# Proteome of Methylohalobius crimeensis 10Ki grown on methane, on methane with ethylene, or with ethylene alone

Methylohalobius crimeensis is a halophilic, obligate methanotroph. It oxidises methane with a particulate methane monooxygenase, which can also co-oxidise ethylene to the toxic epoxide epoxyethane. Its genome carries a gene cluster for a putative coenzyme M-dependent pathway that converts epoxyethane to acetyl-CoA, together with genes for coenzyme M biosynthesis. Cultures pre-grown on methane were then kept on methane alone, on methane plus 0.125% ethylene, or on ethylene without methane.

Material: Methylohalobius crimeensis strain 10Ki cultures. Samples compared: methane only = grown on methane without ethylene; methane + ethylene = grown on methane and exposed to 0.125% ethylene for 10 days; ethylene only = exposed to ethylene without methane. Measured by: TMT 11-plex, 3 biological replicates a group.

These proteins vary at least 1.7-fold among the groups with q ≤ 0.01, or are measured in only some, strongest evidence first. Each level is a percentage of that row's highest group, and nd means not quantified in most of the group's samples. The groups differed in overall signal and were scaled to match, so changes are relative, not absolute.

gene_or_accession,protein,methane only,methane + ethylene,ethylene only
WP_026596657.1,aldehyde dehydrogenase family protein,10,67,100
WP_022949755.1,NAD(P)/FAD-dependent oxidoreductase,12,87,100
WP_022949039.1,tRNA (adenosine(37)-N6)-dimethylallyltransferase MiaA,12,100,9
WP_022949752.1,SDR family NAD(P)-dependent oxidoreductase,9,100,89
WP_022949751.1,CoA-transferase,14,69,100
WP_022949753.1,cobalamin-independent methionine synthase II family protein,11,57,100
WP_022949746.1,acetate--CoA ligase family protein,16,75,100
WP_200861590.1,phosphosulfolactate synthase,15,70,100
WP_022949132.1,hypothetical protein,11,100,15
WP_022949748.1,adenylosuccinate lyase family protein,18,87,100
WP_022949749.1,lyase family protein,21,72,100
WP_200861589.1,D-cysteine desulfhydrase family protein,25,95,100
WP_022949750.1,glutaconate CoA-transferase,25,79,100
WP_022948745.1,acyl-[ACP]--phospholipid O-acyltransferase,82,28,100
WP_022948891.1,50S ribosomal protein L19,100,35,70
WP_022949566.1,30S ribosomal protein S20,100,30,56
WP_022949214.1,ATP-binding protein,29,100,29
WP_022949611.1,tryptophan synthase subunit alpha,82,34,100
WP_022947607.1,50S ribosomal protein L24,100,30,53
WP_022949885.1,DNRLRE domain-containing protein,97,34,100
WP_026596227.1,30S ribosomal protein S4,100,40,83
WP_022948544.1,30S ribosomal protein S15,100,38,74
WP_022947596.1,50S ribosomal protein L3,100,32,73
WP_022947950.1,flagellar hook-length control protein FliK,78,39,100
WP_022947598.1,50S ribosomal protein L23,100,35,73
WP_022948865.1,hypothetical protein,34,100,36
WP_022948999.1,flagellar filament capping protein FliD,87,40,100
WP_022949644.1,50S ribosomal protein L34,100,31,54
WP_022948602.1,CoA ester lyase,93,43,100
WP_026596428.1,ABC transporter ATP-binding protein,42,100,37
WP_321162851.1,3-oxoacyl-ACP reductase FabG,35,100,46
WP_022949022.1,50S ribosomal protein L33,100,30,42
WP_022949021.1,50S ribosomal protein L28,100,40,70
WP_022947614.1,50S ribosomal protein L30,100,39,65
WP_022947604.1,50S ribosomal protein L29,100,35,50
WP_022948209.1,DUF4347 domain-containing protein,91,41,100
WP_022947306.1,RNA-binding protein,100,37,83
WP_084684920.1,gas vesicle protein,100,33,47
WP_022949483.1,GvpL/GvpF family gas vesicle protein,100,41,52
WP_022948950.1,branched-chain amino acid transaminase,100,40,79
WP_026596225.1,30S ribosomal protein S8,100,47,78
WP_022949562.1,50S ribosomal protein L21,100,43,73
WP_022950032.1,pentapeptide repeat-containing protein,78,39,100
WP_022947595.1,30S ribosomal protein S10,100,44,98
WP_022948583.1,SulP family inorganic anion transporter,100,24,48
WP_022947605.1,30S ribosomal protein S17,100,44,77
WP_022948460.1,ferric iron uptake transcriptional regulator,100,41,89
WP_026596224.1,30S ribosomal protein S7,100,49,82
WP_022949424.1,TRL-like family protein,100,39,63
WP_022947713.1,ClpXP protease specificity-enhancing factor,72,41,100
WP_022950148.1,bacterioferritin,100,37,46
WP_022947615.1,50S ribosomal protein L15,100,41,64
WP_022947577.1,glutamyl-tRNA reductase,40,100,48
WP_026596263.1,acetyl-CoA carboxylase biotin carboxyl carrier protein,91,39,100
WP_022948636.1,6-phosphofructokinase,43,100,67
WP_022949177.1,nicotinate phosphoribosyltransferase,45,100,64
WP_022948446.1,GTP cyclohydrolase I FolE,100,49,90
WP_022947776.1,30S ribosomal protein S6,100,51,81
WP_200861522.1,M23 family metallopeptidase,100,52,96
WP_022949502.1,hypothetical protein,46,100,48
WP_022949486.1,sigma-54 dependent transcriptional regulator,100,37,42
WP_022947597.1,50S ribosomal protein L4,100,48,89
WP_161623984.1,lipopolysaccharide transport periplasmic protein LptA,100,42,58
WP_022947586.1,50S ribosomal protein L11,100,41,78
WP_022949563.1,50S ribosomal protein L27,100,48,70
WP_022947681.1,50S ribosomal protein L20,100,44,70
WP_022948231.1,TetR/AcrR family transcriptional regulator,40,100,71
WP_022948894.1,30S ribosomal protein S16,100,51,64
WP_022947721.1,UDP-N-acetylglucosamine 1-carboxyvinyltransferase,44,100,56
WP_026596635.1,PspA/IM30 family protein,97,40,100
WP_022948594.1,formaldehyde-activating enzyme,100,49,73
WP_235044582.1,outer membrane lipoprotein-sorting protein,89,48,100
WP_022947345.1,hypothetical protein,64,100,48
WP_022948285.1,protein-export chaperone SecB,81,46,100
WP_022948624.1,ferritin-like domain-containing protein,47,100,50
WP_022949341.1,ATP-dependent protease subunit HslV,100,46,88
WP_022947479.1,4-hydroxy-3-methylbut-2-enyl diphosphate reductase,88,47,100
WP_022947536.1,TonB-dependent receptor,41,100,64
WP_022946976.1,peroxiredoxin,100,48,76
WP_022949938.1,molecular chaperone DnaK,100,49,94
WP_022947562.1,transglutaminase-like domain-containing protein,100,44,82
WP_022948342.1,P-II family nitrogen regulator,94,46,100
WP_022948798.1,trigger factor,89,50,100
WP_022948260.1,hypothetical protein,92,49,100
WP_022949247.1,glycogen/starch/alpha-glucan phosphorylase,42,100,71
WP_022947581.1,50S ribosomal protein L25/general stress protein Ctc,100,54,92
WP_022949166.1,50S ribosomal protein L13,100,52,81
WP_022949497.1,EAL domain-containing response regulator,100,49,65
WP_022949314.1,hypothetical protein,100,44,58
WP_022947206.1,DNA mismatch repair protein MutS,56,100,57
WP_026596498.1,3-hydroxyacyl-[acyl-carrier-protein] dehydratase FabA,67,51,100
WP_040574808.1,ribosome maturation factor RimP,99,57,100
WP_022947500.1,RdgB/HAM1 family non-canonical purine NTP pyrophosphatase,100,54,88
WP_022949386.1,arsenate reductase (glutaredoxin),100,50,67
WP_022949698.1,glycogen/starch/alpha-glucan phosphorylase,47,100,49
WP_022947629.1,elongation factor P,88,55,100
WP_022947307.1,UbiH/UbiF/VisC/COQ6 family ubiquinone biosynthesis hydroxylase,100,57,86
WP_022947493.1,NAD(P)-dependent methylenetetrahydromethanopterin dehydrogenase,100,55,83
WP_022947587.1,50S ribosomal protein L1,100,56,87
WP_022949499.1,peroxiredoxin,82,55,100
WP_235044663.1,lytic murein transglycosylase B,100,41,100
WP_022949668.1,glutamate--ammonia ligase,100,52,68
WP_022947601.1,50S ribosomal protein L22,100,55,93
WP_022950105.1,HPF/RaiA family ribosome-associated protein,100,54,93
WP_026596231.1,c-type cytochrome,100,52,97
WP_022947755.1,adenosylmethionine decarboxylase,100,54,99
WP_026596297.1,formate dehydrogenase subunit gamma,92,54,100
WP_022947486.1,cytochrome-c peroxidase,81,45,100
WP_022948158.1,carbamoyltransferase HypF,59,100,57
WP_022947779.1,50S ribosomal protein L9,100,52,75
WP_022948912.1,NADP-dependent isocitrate dehydrogenase,57,100,77
WP_022949647.1,cell division protein FtsZ,100,48,83
WP_022949491.1,GvpL/GvpF family gas vesicle protein,100,47,59
WP_022949319.1,phosphomethylpyrimidine synthase ThiC,47,100,65
WP_022947608.1,50S ribosomal protein L5,100,54,86
WP_022949500.1,small metal-binding protein SmbP,65,47,100
WP_161624021.1,DUF2490 domain-containing protein,55,100,59
WP_022949233.1,"dTDP-4-dehydrorhamnose 3,5-epimerase",81,52,100
WP_022948257.1,single-stranded DNA-binding protein,84,53,100
WP_022947600.1,30S ribosomal protein S19,100,56,82
WP_022949561.1,octaprenyl diphosphate synthase,100,53,91
WP_022947447.1,hypothetical protein,49,100,41
WP_084684825.1,translation initiation factor IF-3,82,56,100
WP_022947621.1,50S ribosomal protein L17,100,55,78
WP_051149850.1,alanine racemase,53,100,66
WP_022947611.1,50S ribosomal protein L6,100,56,97
WP_022949243.1,SDR family NAD(P)-dependent oxidoreductase,52,100,62
WP_022949875.1,carbonic anhydrase,100,48,59
WP_022948886.1,hypothetical protein,82,58,100
WP_022949076.1,cytochrome c peroxidase,100,53,99
WP_235044561.1,class I SAM-dependent methyltransferase,54,100,64
WP_022947998.1,heavy-metal-associated domain-containing protein,100,55,84
WP_022949907.1,cobalamin-independent methionine synthase II family protein,57,100,71
WP_022948549.1,BCAM0308 family protein,98,56,100
WP_022947414.1,GFA family protein,75,49,100
WP_022949222.1,hypothetical protein,98,56,100
WP_022949485.1,Hsp20/alpha crystallin family protein,100,56,80
WP_022949482.1,PAS domain-containing sensor histidine kinase,100,66,54
WP_022948720.1,PilZ domain-containing protein,100,56,77
WP_022948910.1,5'/3'-nucleotidase SurE,95,52,100
WP_022949886.1,aldo/keto reductase,90,56,100
WP_026596397.1,XrtA-associated tyrosine autokinase,100,55,70
WP_022950199.1,ectoine synthase,80,58,100
WP_022948183.1,hypothetical protein,52,100,56
WP_200861606.1,tRNA uridine-5-carboxymethylaminomethyl(34) synthesis,59,100,57
WP_022947480.1,RNA chaperone Hfq,75,56,100
WP_022947286.1,hypothetical protein,54,100,91
WP_022947110.1,GYD domain-containing protein,100,56,80
WP_022950142.1,2-hydroxyacid dehydrogenase,56,100,77
WP_022947491.1,transporter associated domain-containing protein,93,56,100
WP_022948603.1,nucleoside-diphosphate kinase,89,52,100
WP_022949658.1,"UDP-N-acetylmuramoyl-L-alanyl-D-glutamate--2,6-diaminopimelate ligase",100,57,95
WP_022948880.1,hypothetical protein,100,54,97
WP_022948771.1,beta-ketoacyl-ACP synthase III,94,57,100
WP_022949030.1,type I glyceraldehyde-3-phosphate dehydrogenase,56,86,100
WP_022949899.1,DJ-1/PfpI family protein,57,100,95

Proteins of the epoxyethane gene cluster are lowest on methane alone and mostly highest with ethylene alone, with intermediate to high levels in the methane-plus-ethylene cultures. These include the cobalamin-independent methionine synthase II family protein (the EtnE-type epoxyalkane:CoM transferase), CoA-transferases, an SDR oxidoreductase, an acetate–CoA ligase family protein and the CoM-biosynthesis enzyme phosphosulfolactate synthase. Ribosomal proteins are highest on methane alone and lowest in methane-plus-ethylene cultures, which fits the growth inhibition caused by ethylene; the ethylene-only cultures had no methane to grow on, so their profile also reflects substrate starvation.